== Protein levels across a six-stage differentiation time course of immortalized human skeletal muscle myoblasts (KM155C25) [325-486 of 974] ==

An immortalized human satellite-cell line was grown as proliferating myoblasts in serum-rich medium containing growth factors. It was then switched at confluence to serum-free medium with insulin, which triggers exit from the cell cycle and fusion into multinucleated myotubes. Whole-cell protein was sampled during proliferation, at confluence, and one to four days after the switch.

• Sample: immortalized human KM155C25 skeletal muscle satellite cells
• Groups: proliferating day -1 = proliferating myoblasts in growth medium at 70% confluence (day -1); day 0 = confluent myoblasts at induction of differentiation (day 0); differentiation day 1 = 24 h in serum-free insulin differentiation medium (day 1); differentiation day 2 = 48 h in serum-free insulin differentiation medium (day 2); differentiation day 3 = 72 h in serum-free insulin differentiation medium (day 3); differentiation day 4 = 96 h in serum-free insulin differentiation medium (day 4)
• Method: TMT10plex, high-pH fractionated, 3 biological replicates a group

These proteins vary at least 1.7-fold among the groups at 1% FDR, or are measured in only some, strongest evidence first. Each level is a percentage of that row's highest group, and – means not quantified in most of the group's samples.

TACC3 [Q9Y6A5]: proliferating day -1 = 100, day 0 = 80, differentiation day 1 = 51, differentiation day 2 = 44, differentiation day 3 = 41, differentiation day 4 = 39; LIMCH1 [Q9UPQ0]: proliferating day -1 = 43, day 0 = 47, differentiation day 1 = 47, differentiation day 2 = 48, differentiation day 3 = 80, differentiation day 4 = 100; HMMR [O75330]: proliferating day -1 = 100, day 0 = 74, differentiation day 1 = 44, differentiation day 2 = 48, differentiation day 3 = 41, differentiation day 4 = 48; CIP2A [Q8TCG1]: proliferating day -1 = 100, day 0 = 90, differentiation day 1 = 61, differentiation day 2 = 54, differentiation day 3 = 44, differentiation day 4 = 43; SMC4 [Q9NTJ3]: proliferating day -1 = 100, day 0 = 94, differentiation day 1 = 65, differentiation day 2 = 58, differentiation day 3 = 46, differentiation day 4 = 42; ARPC3 [O15145]: proliferating day -1 = 100, day 0 = 51, differentiation day 1 = 71, differentiation day 2 = 70, differentiation day 3 = 45, differentiation day 4 = 42; LAD1 [O00515]: proliferating day -1 = 38, day 0 = 49, differentiation day 1 = 73, differentiation day 2 = 100, differentiation day 3 = 99, differentiation day 4 = 96; RAB18 [Q9NP72]: proliferating day -1 = 100, day 0 = 86, differentiation day 1 = 54, differentiation day 2 = 72, differentiation day 3 = 94, differentiation day 4 = 97; TPPP3 [Q9BW30]: proliferating day -1 = 44, day 0 = 52, differentiation day 1 = 87, differentiation day 2 = 90, differentiation day 3 = 96, differentiation day 4 = 100; CYB5R3 [P00387]: proliferating day -1 = 100, day 0 = 46, differentiation day 1 = 79, differentiation day 2 = 82, differentiation day 3 = 45, differentiation day 4 = 39; CKAP2 [Q8WWK9]: proliferating day -1 = 100, day 0 = 79, differentiation day 1 = 56, differentiation day 2 = 44, differentiation day 3 = 43, differentiation day 4 = 42; STYXL2 [Q5VZP5]: proliferating day -1 = 43, day 0 = 50, differentiation day 1 = 48, differentiation day 2 = 59, differentiation day 3 = 91, differentiation day 4 = 100; CRELD2 [Q6UXH1]: proliferating day -1 = 54, day 0 = 59, differentiation day 1 = 46, differentiation day 2 = 49, differentiation day 3 = 81, differentiation day 4 = 100; HOMER1 [Q86YM7]: proliferating day -1 = 42, day 0 = 47, differentiation day 1 = 41, differentiation day 2 = 43, differentiation day 3 = 74, differentiation day 4 = 100; LIG1 [P18858]: proliferating day -1 = 100, day 0 = 93, differentiation day 1 = 56, differentiation day 2 = 58, differentiation day 3 = 44, differentiation day 4 = 42; CEP68 [Q76N32]: proliferating day -1 = 43, day 0 = 55, differentiation day 1 = 86, differentiation day 2 = 100, differentiation day 3 = 96, differentiation day 4 = 96.
ABLIM3 [O94929]: proliferating day -1 = 46, day 0 = 48, differentiation day 1 = 44, differentiation day 2 = 49, differentiation day 3 = 76, differentiation day 4 = 100; NCAM1 [P13591]: proliferating day -1 = 44, day 0 = 54, differentiation day 1 = 67, differentiation day 2 = 65, differentiation day 3 = 90, differentiation day 4 = 100; MTHFR [P42898]: proliferating day -1 = 43, day 0 = 49, differentiation day 1 = 54, differentiation day 2 = 60, differentiation day 3 = 85, differentiation day 4 = 100; SPC24 [Q8NBT2]: proliferating day -1 = 96, day 0 = 100, differentiation day 1 = 69, differentiation day 2 = 66, differentiation day 3 = 45, differentiation day 4 = 38; DAP [P51397]: proliferating day -1 = 100, day 0 = 76, differentiation day 1 = 79, differentiation day 2 = 70, differentiation day 3 = 52, differentiation day 4 = 43; PLXNB1 [O43157]: proliferating day -1 = 38, day 0 = 48, differentiation day 1 = 52, differentiation day 2 = 56, differentiation day 3 = 76, differentiation day 4 = 100; SPTLC3 [Q9NUV7]: proliferating day -1 = 74, day 0 = 100, differentiation day 1 = 69, differentiation day 2 = 65, differentiation day 3 = 40, differentiation day 4 = 37; JUN [P05412]: proliferating day -1 = 100, day 0 = 80, differentiation day 1 = 52, differentiation day 2 = 54, differentiation day 3 = 44, differentiation day 4 = 45; PARP14 [Q460N5]: proliferating day -1 = 43, day 0 = 51, differentiation day 1 = 61, differentiation day 2 = 60, differentiation day 3 = 68, differentiation day 4 = 100; INPP4B [O15327]: proliferating day -1 = 43, day 0 = 48, differentiation day 1 = 61, differentiation day 2 = 64, differentiation day 3 = 85, differentiation day 4 = 100; DAG1 [Q14118]: proliferating day -1 = 43, day 0 = 57, differentiation day 1 = 66, differentiation day 2 = 81, differentiation day 3 = 100, differentiation day 4 = 98; SKA3 [Q8IX90]: proliferating day -1 = 100, day 0 = 90, differentiation day 1 = 58, differentiation day 2 = 44, differentiation day 3 = 47, differentiation day 4 = 42; DES [P17661]: proliferating day -1 = 44, day 0 = 51, differentiation day 1 = 66, differentiation day 2 = 61, differentiation day 3 = 84, differentiation day 4 = 100; PROCR [Q9UNN8]: proliferating day -1 = 100, day 0 = 55, differentiation day 1 = 62, differentiation day 2 = 63, differentiation day 3 = 51, differentiation day 4 = 42; RPL38 [P63173]: proliferating day -1 = 100, day 0 = 56, differentiation day 1 = 64, differentiation day 2 = 67, differentiation day 3 = 53, differentiation day 4 = 41; MAGED2 [Q9UNF1]: proliferating day -1 = 99, day 0 = 88, differentiation day 1 = 57, differentiation day 2 = 71, differentiation day 3 = 84, differentiation day 4 = 100.
UGCG [Q16739]: proliferating day -1 = 100, day 0 = 78, differentiation day 1 = 50, differentiation day 2 = 59, differentiation day 3 = 80, differentiation day 4 = 84; CDCA3 [Q99618]: proliferating day -1 = 100, day 0 = 96, differentiation day 1 = 58, differentiation day 2 = 58, differentiation day 3 = 42, differentiation day 4 = 39; USP54 [Q70EL1]: proliferating day -1 = 52, day 0 = 80, differentiation day 1 = 100, differentiation day 2 = 86, differentiation day 3 = 67, differentiation day 4 = 58; SERPINF1 [P36955]: proliferating day -1 = 45, day 0 = 58, differentiation day 1 = 63, differentiation day 2 = 60, differentiation day 3 = 91, differentiation day 4 = 100; FCGRT [P55899]: proliferating day -1 = 66, day 0 = 80, differentiation day 1 = 63, differentiation day 2 = 100, differentiation day 3 = 55, differentiation day 4 = 40; MVK [Q03426]: proliferating day -1 = 54, day 0 = 55, differentiation day 1 = 50, differentiation day 2 = 47, differentiation day 3 = 75, differentiation day 4 = 100; DNAJB4 [Q9UDY4]: proliferating day -1 = 100, day 0 = 65, differentiation day 1 = 53, differentiation day 2 = 48, differentiation day 3 = 45, differentiation day 4 = 42; TERT [O14746]: proliferating day -1 = 100, day 0 = 82, differentiation day 1 = 62, differentiation day 2 = 44, differentiation day 3 = 43, differentiation day 4 = 43; LAMC1 [P11047]: proliferating day -1 = 97, day 0 = 100, differentiation day 1 = 57, differentiation day 2 = 59, differentiation day 3 = 82, differentiation day 4 = 89; MCM4 [P33991]: proliferating day -1 = 100, day 0 = 93, differentiation day 1 = 69, differentiation day 2 = 63, differentiation day 3 = 48, differentiation day 4 = 44; IFFO1 [Q0D2I5]: proliferating day -1 = 45, day 0 = 55, differentiation day 1 = 48, differentiation day 2 = 46, differentiation day 3 = 77, differentiation day 4 = 100; AKAP8L [Q9ULX6]: proliferating day -1 = 59, day 0 = 56, differentiation day 1 = 100, differentiation day 2 = 78, differentiation day 3 = 73, differentiation day 4 = 71; FLNB [O75369]: proliferating day -1 = 100, day 0 = 87, differentiation day 1 = 83, differentiation day 2 = 79, differentiation day 3 = 53, differentiation day 4 = 45; CTSA [P10619]: proliferating day -1 = 50, day 0 = 59, differentiation day 1 = 99, differentiation day 2 = 100, differentiation day 3 = 85, differentiation day 4 = 83; EIF5A [P63241]: proliferating day -1 = 100, day 0 = 53, differentiation day 1 = 75, differentiation day 2 = 76, differentiation day 3 = 54, differentiation day 4 = 43; PVR [P15151]: proliferating day -1 = 46, day 0 = 44, differentiation day 1 = 62, differentiation day 2 = 69, differentiation day 3 = 100, differentiation day 4 = 93.
GLUL [P15104]: proliferating day -1 = 69, day 0 = 100, differentiation day 1 = 86, differentiation day 2 = 80, differentiation day 3 = 54, differentiation day 4 = 46; HSPG2 [P98160]: proliferating day -1 = 66, day 0 = 75, differentiation day 1 = 49, differentiation day 2 = 61, differentiation day 3 = 91, differentiation day 4 = 100; CRELD1 [Q96HD1]: proliferating day -1 = 44, day 0 = 47, differentiation day 1 = 47, differentiation day 2 = 50, differentiation day 3 = 86, differentiation day 4 = 100; IRS2 [Q9Y4H2]: proliferating day -1 = 100, day 0 = 95, differentiation day 1 = 56, differentiation day 2 = 47, differentiation day 3 = 41, differentiation day 4 = 43; CHAF1A [Q13111]: proliferating day -1 = 100, day 0 = 98, differentiation day 1 = 59, differentiation day 2 = 51, differentiation day 3 = 45, differentiation day 4 = 44; HSPB1 [P04792]: proliferating day -1 = 45, day 0 = 50, differentiation day 1 = 60, differentiation day 2 = 61, differentiation day 3 = 82, differentiation day 4 = 100; SLC12A2 [P55011]: proliferating day -1 = 45, day 0 = 46, differentiation day 1 = 52, differentiation day 2 = 56, differentiation day 3 = 85, differentiation day 4 = 100; MCM3 [P25205]: proliferating day -1 = 100, day 0 = 93, differentiation day 1 = 68, differentiation day 2 = 63, differentiation day 3 = 47, differentiation day 4 = 45; LRRC17 [Q8N6Y2]: proliferating day -1 = 100, day 0 = 86, differentiation day 1 = 49, differentiation day 2 = 53, differentiation day 3 = 57, differentiation day 4 = 60; PPIA [P62937]: proliferating day -1 = 100, day 0 = 58, differentiation day 1 = 85, differentiation day 2 = 84, differentiation day 3 = 54, differentiation day 4 = 44; PDIA6 [Q15084]: proliferating day -1 = 50, day 0 = 58, differentiation day 1 = 54, differentiation day 2 = 49, differentiation day 3 = 79, differentiation day 4 = 100; MAP1A [P78559]: proliferating day -1 = 46, day 0 = 51, differentiation day 1 = 75, differentiation day 2 = 66, differentiation day 3 = 84, differentiation day 4 = 100; MPI [P34949]: proliferating day -1 = 45, day 0 = 50, differentiation day 1 = 55, differentiation day 2 = 60, differentiation day 3 = 83, differentiation day 4 = 100; OAT [P04181]: proliferating day -1 = 100, day 0 = 83, differentiation day 1 = 55, differentiation day 2 = 57, differentiation day 3 = 46, differentiation day 4 = 45; IFI16 [Q16666]: proliferating day -1 = 57, day 0 = 70, differentiation day 1 = 100, differentiation day 2 = 89, differentiation day 3 = 74, differentiation day 4 = 69; TGFB2 [P61812]: proliferating day -1 = 100, day 0 = 87, differentiation day 1 = 57, differentiation day 2 = 65, differentiation day 3 = 71, differentiation day 4 = 100.
ZNF776 [Q68DI1]: proliferating day -1 = 70, day 0 = 61, differentiation day 1 = 100, differentiation day 2 = 81, differentiation day 3 = 60, differentiation day 4 = 51; PFN1 [P07737]: proliferating day -1 = 100, day 0 = 48, differentiation day 1 = 78, differentiation day 2 = 76, differentiation day 3 = 42, differentiation day 4 = 41; CIT [O14578]: proliferating day -1 = 100, day 0 = 97, differentiation day 1 = 59, differentiation day 2 = 52, differentiation day 3 = 43, differentiation day 4 = 45; H1-0 [P07305]: proliferating day -1 = 45, day 0 = 49, differentiation day 1 = 72, differentiation day 2 = 100, differentiation day 3 = 87, differentiation day 4 = 89; ERRFI1 [Q9UJM3]: proliferating day -1 = 100, day 0 = 88, differentiation day 1 = 47, differentiation day 2 = 53, differentiation day 3 = 60, differentiation day 4 = 62; RPL19 [P84098]: proliferating day -1 = 100, day 0 = 57, differentiation day 1 = 73, differentiation day 2 = 76, differentiation day 3 = 44, differentiation day 4 = 41; CDKN1B [P46527]: proliferating day -1 = 46, day 0 = 50, differentiation day 1 = 92, differentiation day 2 = 83, differentiation day 3 = 95, differentiation day 4 = 100; CYB5R1 [Q9UHQ9]: proliferating day -1 = 45, day 0 = 48, differentiation day 1 = 68, differentiation day 2 = 75, differentiation day 3 = 92, differentiation day 4 = 100; TNFAIP2 [Q03169]: proliferating day -1 = 49, day 0 = 57, differentiation day 1 = 95, differentiation day 2 = 89, differentiation day 3 = 100, differentiation day 4 = 75; BUB1B [O60566]: proliferating day -1 = 100, day 0 = 84, differentiation day 1 = 62, differentiation day 2 = 51, differentiation day 3 = 45, differentiation day 4 = 44; BICD1 [Q96G01]: proliferating day -1 = 52, day 0 = 62, differentiation day 1 = 46, differentiation day 2 = 51, differentiation day 3 = 87, differentiation day 4 = 100; COL3A1 [P02461]: proliferating day -1 = 44, day 0 = 58, differentiation day 1 = 68, differentiation day 2 = 95, differentiation day 3 = 100, differentiation day 4 = 87; RACGAP1 [Q9H0H5]: proliferating day -1 = 100, day 0 = 90, differentiation day 1 = 58, differentiation day 2 = 53, differentiation day 3 = 46, differentiation day 4 = 44; INPPL1 [O15357]: proliferating day -1 = 45, day 0 = 48, differentiation day 1 = 54, differentiation day 2 = 56, differentiation day 3 = 86, differentiation day 4 = 100; ADAM9 [Q13443]: proliferating day -1 = 100, day 0 = 85, differentiation day 1 = 65, differentiation day 2 = 59, differentiation day 3 = 46, differentiation day 4 = 44; GLI3 [P10071]: proliferating day -1 = 76, day 0 = 67, differentiation day 1 = 100, differentiation day 2 = 73, differentiation day 3 = 51, differentiation day 4 = 45.
IGFBP5 [P24593]: proliferating day -1 = 65, day 0 = 43, differentiation day 1 = 56, differentiation day 2 = 62, differentiation day 3 = 76, differentiation day 4 = 100; PRUNE2 [Q8WUY3]: proliferating day -1 = 49, day 0 = 54, differentiation day 1 = 45, differentiation day 2 = 64, differentiation day 3 = 92, differentiation day 4 = 100; STC2 [O76061]: proliferating day -1 = 100, day 0 = 91, differentiation day 1 = 51, differentiation day 2 = 76, differentiation day 3 = 68, differentiation day 4 = 56; TAGLN [Q01995]: proliferating day -1 = 100, day 0 = 69, differentiation day 1 = 53, differentiation day 2 = 49, differentiation day 3 = 52, differentiation day 4 = 74; RRM1 [P23921]: proliferating day -1 = 100, day 0 = 97, differentiation day 1 = 75, differentiation day 2 = 67, differentiation day 3 = 51, differentiation day 4 = 45; RPL10 [P27635]: proliferating day -1 = 100, day 0 = 55, differentiation day 1 = 63, differentiation day 2 = 66, differentiation day 3 = 52, differentiation day 4 = 46; LMBRD2 [Q68DH5]: proliferating day -1 = 54, day 0 = 56, differentiation day 1 = 48, differentiation day 2 = 51, differentiation day 3 = 79, differentiation day 4 = 100; PRC1 [O43663]: proliferating day -1 = 100, day 0 = 90, differentiation day 1 = 51, differentiation day 2 = 48, differentiation day 3 = 48, differentiation day 4 = 46; FAM24B [Q8N5W8]: proliferating day -1 = 100, day 0 = 90, differentiation day 1 = 75, differentiation day 2 = 41, differentiation day 3 = 49, differentiation day 4 = 59; ARHGAP18 [Q8N392]: proliferating day -1 = 100, day 0 = 89, differentiation day 1 = 65, differentiation day 2 = 62, differentiation day 3 = 50, differentiation day 4 = 46; PRUNE1 [Q86TP1]: proliferating day -1 = 45, day 0 = 50, differentiation day 1 = 59, differentiation day 2 = 57, differentiation day 3 = 81, differentiation day 4 = 100; COL5A1 [P20908]: proliferating day -1 = 75, day 0 = 78, differentiation day 1 = 48, differentiation day 2 = 74, differentiation day 3 = 88, differentiation day 4 = 100; PLEKHA1 [Q9HB21]: proliferating day -1 = 61, day 0 = 64, differentiation day 1 = 71, differentiation day 2 = 52, differentiation day 3 = 60, differentiation day 4 = 100; MMAB [Q96EY8]: proliferating day -1 = 48, day 0 = 55, differentiation day 1 = 61, differentiation day 2 = 56, differentiation day 3 = 73, differentiation day 4 = 100; RPS17 [P08708]: proliferating day -1 = 100, day 0 = 58, differentiation day 1 = 66, differentiation day 2 = 70, differentiation day 3 = 49, differentiation day 4 = 45; PCNA [P12004]: proliferating day -1 = 100, day 0 = 94, differentiation day 1 = 88, differentiation day 2 = 86, differentiation day 3 = 60, differentiation day 4 = 47.
DPP4 [P27487]: proliferating day -1 = 53, day 0 = 71, differentiation day 1 = 100, differentiation day 2 = 96, differentiation day 3 = 81, differentiation day 4 = 80; DIAPH3 [Q9NSV4]: proliferating day -1 = 100, day 0 = 93, differentiation day 1 = 55, differentiation day 2 = 49, differentiation day 3 = 49, differentiation day 4 = 46; MYO18B [Q8IUG5]: proliferating day -1 = 45, day 0 = 53, differentiation day 1 = 49, differentiation day 2 = 74, differentiation day 3 = 94, differentiation day 4 = 100; MCM5 [P33992]: proliferating day -1 = 100, day 0 = 94, differentiation day 1 = 71, differentiation day 2 = 65, differentiation day 3 = 50, differentiation day 4 = 46; RSC1A1 [Q92681]: proliferating day -1 = 46, day 0 = 51, differentiation day 1 = 57, differentiation day 2 = 61, differentiation day 3 = 84, differentiation day 4 = 100; PLCB4 [Q15147]: proliferating day -1 = 100, day 0 = 88, differentiation day 1 = 72, differentiation day 2 = 65, differentiation day 3 = 50, differentiation day 4 = 46; ARHGAP6 [O43182]: proliferating day -1 = 44, day 0 = 56, differentiation day 1 = 75, differentiation day 2 = 77, differentiation day 3 = 100, differentiation day 4 = 98; ITGA11 [Q9UKX5]: proliferating day -1 = 70, day 0 = 92, differentiation day 1 = 61, differentiation day 2 = 56, differentiation day 3 = 69, differentiation day 4 = 100; SELENOK [Q9Y6D0]: proliferating day -1 = 100, day 0 = 90, differentiation day 1 = 63, differentiation day 2 = 63, differentiation day 3 = 57, differentiation day 4 = 43; SRSF6 [Q13247]: proliferating day -1 = 100, day 0 = 56, differentiation day 1 = 74, differentiation day 2 = 78, differentiation day 3 = 55, differentiation day 4 = 46; IRF2BPL [Q9H1B7]: proliferating day -1 = 55, day 0 = 72, differentiation day 1 = 100, differentiation day 2 = 95, differentiation day 3 = 83, differentiation day 4 = 76; CETN3 [O15182]: proliferating day -1 = 100, day 0 = 87, differentiation day 1 = 54, differentiation day 2 = 55, differentiation day 3 = 49, differentiation day 4 = 47; AKAP7 [Q9P0M2]: proliferating day -1 = 38, day 0 = 43, differentiation day 1 = 41, differentiation day 2 = 63, differentiation day 3 = 100, differentiation day 4 = 76; PLOD2 [O00469]: proliferating day -1 = 100, day 0 = 92, differentiation day 1 = 71, differentiation day 2 = 66, differentiation day 3 = 50, differentiation day 4 = 46; NRP2 [O60462]: proliferating day -1 = 76, day 0 = 84, differentiation day 1 = 100, differentiation day 2 = 61, differentiation day 3 = 45, differentiation day 4 = 47; APOBEC3B [Q9UH17]: proliferating day -1 = 100, day 0 = 98, differentiation day 1 = 64, differentiation day 2 = 52, differentiation day 3 = 45, differentiation day 4 = 45.
ACTC1 [P68032]: proliferating day -1 = 50, day 0 = 52, differentiation day 1 = 47, differentiation day 2 = 60, differentiation day 3 = 93, differentiation day 4 = 100; CORO7 [P57737]: proliferating day -1 = 47, day 0 = 56, differentiation day 1 = 64, differentiation day 2 = 70, differentiation day 3 = 96, differentiation day 4 = 100; PITX2 [Q99697]: proliferating day -1 = 54, day 0 = 66, differentiation day 1 = 100, differentiation day 2 = 86, differentiation day 3 = 64, differentiation day 4 = 61; C1GALT1 [Q9NS00]: proliferating day -1 = 100, day 0 = 92, differentiation day 1 = 50, differentiation day 2 = 53, differentiation day 3 = 58, differentiation day 4 = 63; STMN1 [P16949]: proliferating day -1 = 100, day 0 = 71, differentiation day 1 = 93, differentiation day 2 = 77, differentiation day 3 = 55, differentiation day 4 = 48; CHCHD4 [Q8N4Q1]: proliferating day -1 = 47, day 0 = 81, differentiation day 1 = 61, differentiation day 2 = 58, differentiation day 3 = 83, differentiation day 4 = 100; TP53I11 [O14683]: proliferating day -1 = 46, day 0 = 52, differentiation day 1 = 53, differentiation day 2 = 56, differentiation day 3 = 84, differentiation day 4 = 100; NCAPD2 [Q15021]: proliferating day -1 = 100, day 0 = 98, differentiation day 1 = 71, differentiation day 2 = 62, differentiation day 3 = 49, differentiation day 4 = 46; ZDHHC13 [Q8IUH4]: proliferating day -1 = 100, day 0 = 87, differentiation day 1 = 51, differentiation day 2 = 50, differentiation day 3 = 48, differentiation day 4 = 49; RPS16 [P62249]: proliferating day -1 = 100, day 0 = 52, differentiation day 1 = 62, differentiation day 2 = 62, differentiation day 3 = 43, differentiation day 4 = 43; DNAJC9 [Q8WXX5]: proliferating day -1 = 100, day 0 = 92, differentiation day 1 = 87, differentiation day 2 = 82, differentiation day 3 = 58, differentiation day 4 = 47; RPL22L1 [Q6P5R6]: proliferating day -1 = 100, day 0 = 83, differentiation day 1 = 52, differentiation day 2 = 61, differentiation day 3 = 58, differentiation day 4 = 51; ANK2 [Q01484]: proliferating day -1 = 46, day 0 = 57, differentiation day 1 = 65, differentiation day 2 = 76, differentiation day 3 = 92, differentiation day 4 = 100; C1GALT1C1 [Q96EU7]: proliferating day -1 = 100, day 0 = 93, differentiation day 1 = 53, differentiation day 2 = 52, differentiation day 3 = 57, differentiation day 4 = 68; KIF23 [Q02241]: proliferating day -1 = 100, day 0 = 93, differentiation day 1 = 63, differentiation day 2 = 59, differentiation day 3 = 51, differentiation day 4 = 47; GBP2 [P32456]: proliferating day -1 = 48, day 0 = 61, differentiation day 1 = 94, differentiation day 2 = 93, differentiation day 3 = 93, differentiation day 4 = 100.
SERINC1 [Q9NRX5]: proliferating day -1 = 61, day 0 = 73, differentiation day 1 = 71, differentiation day 2 = 57, differentiation day 3 = 80, differentiation day 4 = 100; SEPTIN5 [Q99719]: proliferating day -1 = 48, day 0 = 56, differentiation day 1 = 71, differentiation day 2 = 67, differentiation day 3 = 86, differentiation day 4 = 100; NPC2 [P61916]: proliferating day -1 = 48, day 0 = 55, differentiation day 1 = 88, differentiation day 2 = 88, differentiation day 3 = 90, differentiation day 4 = 100; OTUD3 [Q5T2D3]: proliferating day -1 = 51, day 0 = 52, differentiation day 1 = 100, differentiation day 2 = 80, differentiation day 3 = 83, differentiation day 4 = 78; PRICKLE1 [Q96MT3]: proliferating day -1 = 43, day 0 = 47, differentiation day 1 = 58, differentiation day 2 = 73, differentiation day 3 = 100, differentiation day 4 = 95; KIF15 [Q9NS87]: proliferating day -1 = 100, day 0 = 98, differentiation day 1 = 62, differentiation day 2 = 57, differentiation day 3 = 48, differentiation day 4 = 46; MRAS [O14807]: proliferating day -1 = 46, day 0 = 56, differentiation day 1 = 61, differentiation day 2 = 84, differentiation day 3 = 100, differentiation day 4 = 97; BPNT2 [Q9NX62]: proliferating day -1 = 77, day 0 = 73, differentiation day 1 = 52, differentiation day 2 = 57, differentiation day 3 = 87, differentiation day 4 = 100; RPS19 [P39019]: proliferating day -1 = 100, day 0 = 55, differentiation day 1 = 67, differentiation day 2 = 71, differentiation day 3 = 50, differentiation day 4 = 45; PDZRN3 [Q9UPQ7]: proliferating day -1 = 37, day 0 = 55, differentiation day 1 = 74, differentiation day 2 = 71, differentiation day 3 = 100, differentiation day 4 = 96; VSIR [Q9H7M9]: proliferating day -1 = 52, day 0 = 73, differentiation day 1 = 100, differentiation day 2 = 89, differentiation day 3 = 97, differentiation day 4 = 98; CYRIB [Q9NUQ9]: proliferating day -1 = 48, day 0 = 55, differentiation day 1 = 70, differentiation day 2 = 75, differentiation day 3 = 96, differentiation day 4 = 100; TOM1 [O60784]: proliferating day -1 = 47, day 0 = 52, differentiation day 1 = 72, differentiation day 2 = 78, differentiation day 3 = 94, differentiation day 4 = 100; PHLDA3 [Q9Y5J5]: proliferating day -1 = 48, day 0 = 55, differentiation day 1 = 88, differentiation day 2 = 90, differentiation day 3 = 94, differentiation day 4 = 100; ADCY9 [O60503]: proliferating day -1 = 49, day 0 = 57, differentiation day 1 = 92, differentiation day 2 = 92, differentiation day 3 = 100, differentiation day 4 = 95; NRGN [Q92686]: proliferating day -1 = 100, day 0 = 97, differentiation day 1 = 80, differentiation day 2 = 73, differentiation day 3 = 62, differentiation day 4 = 47.
SRF [P11831]: proliferating day -1 = 44, day 0 = 63, differentiation day 1 = 58, differentiation day 2 = 82, differentiation day 3 = 100, differentiation day 4 = 96; FHL2 [Q14192]: proliferating day -1 = 100, day 0 = 77, differentiation day 1 = 74, differentiation day 2 = 70, differentiation day 3 = 52, differentiation day 4 = 47; C3 [P01024]: proliferating day -1 = 90, day 0 = 100, differentiation day 1 = 69, differentiation day 2 = 50, differentiation day 3 = 55, differentiation day 4 = 43; MCM7 [P33993]: proliferating day -1 = 100, day 0 = 95, differentiation day 1 = 68, differentiation day 2 = 61, differentiation day 3 = 51, differentiation day 4 = 48; SLC39A7 [Q92504]: proliferating day -1 = 49, day 0 = 64, differentiation day 1 = 67, differentiation day 2 = 61, differentiation day 3 = 90, differentiation day 4 = 100; AGPAT5 [Q9NUQ2]: proliferating day -1 = 49, day 0 = 56, differentiation day 1 = 81, differentiation day 2 = 83, differentiation day 3 = 100, differentiation day 4 = 97; RPS13 [P62277]: proliferating day -1 = 100, day 0 = 52, differentiation day 1 = 67, differentiation day 2 = 69, differentiation day 3 = 52, differentiation day 4 = 47; GOLPH3 [Q9H4A6]: proliferating day -1 = 100, day 0 = 85, differentiation day 1 = 56, differentiation day 2 = 63, differentiation day 3 = 73, differentiation day 4 = 78; BIN3 [Q9NQY0]: proliferating day -1 = 67, day 0 = 63, differentiation day 1 = 53, differentiation day 2 = 53, differentiation day 3 = 80, differentiation day 4 = 100; ZNF185 [O15231]: proliferating day -1 = 100, day 0 = 84, differentiation day 1 = 63, differentiation day 2 = 61, differentiation day 3 = 51, differentiation day 4 = 46; MCM6 [Q14566]: proliferating day -1 = 100, day 0 = 99, differentiation day 1 = 72, differentiation day 2 = 65, differentiation day 3 = 52, differentiation day 4 = 48; ATP13A2 [Q9NQ11]: proliferating day -1 = 83, day 0 = 100, differentiation day 1 = 78, differentiation day 2 = 70, differentiation day 3 = 47, differentiation day 4 = 44; RPL36A [P83881]: proliferating day -1 = 100, day 0 = 54, differentiation day 1 = 59, differentiation day 2 = 62, differentiation day 3 = 48, differentiation day 4 = 44; CSNK2A1 [P68400]: proliferating day -1 = 100, day 0 = 57, differentiation day 1 = 79, differentiation day 2 = 83, differentiation day 3 = 60, differentiation day 4 = 49; APLP2 [Q06481]: proliferating day -1 = 94, day 0 = 100, differentiation day 1 = 66, differentiation day 2 = 56, differentiation day 3 = 74, differentiation day 4 = 91; EZH2 [Q15910]: proliferating day -1 = 100, day 0 = 80, differentiation day 1 = 62, differentiation day 2 = 66, differentiation day 3 = 48, differentiation day 4 = 43.
DPYD [Q12882]: proliferating day -1 = 92, day 0 = 100, differentiation day 1 = 66, differentiation day 2 = 60, differentiation day 3 = 53, differentiation day 4 = 46; MASTL [Q96GX5]: proliferating day -1 = 100, day 0 = 84, differentiation day 1 = 57, differentiation day 2 = 51, differentiation day 3 = 50, differentiation day 4 = 46.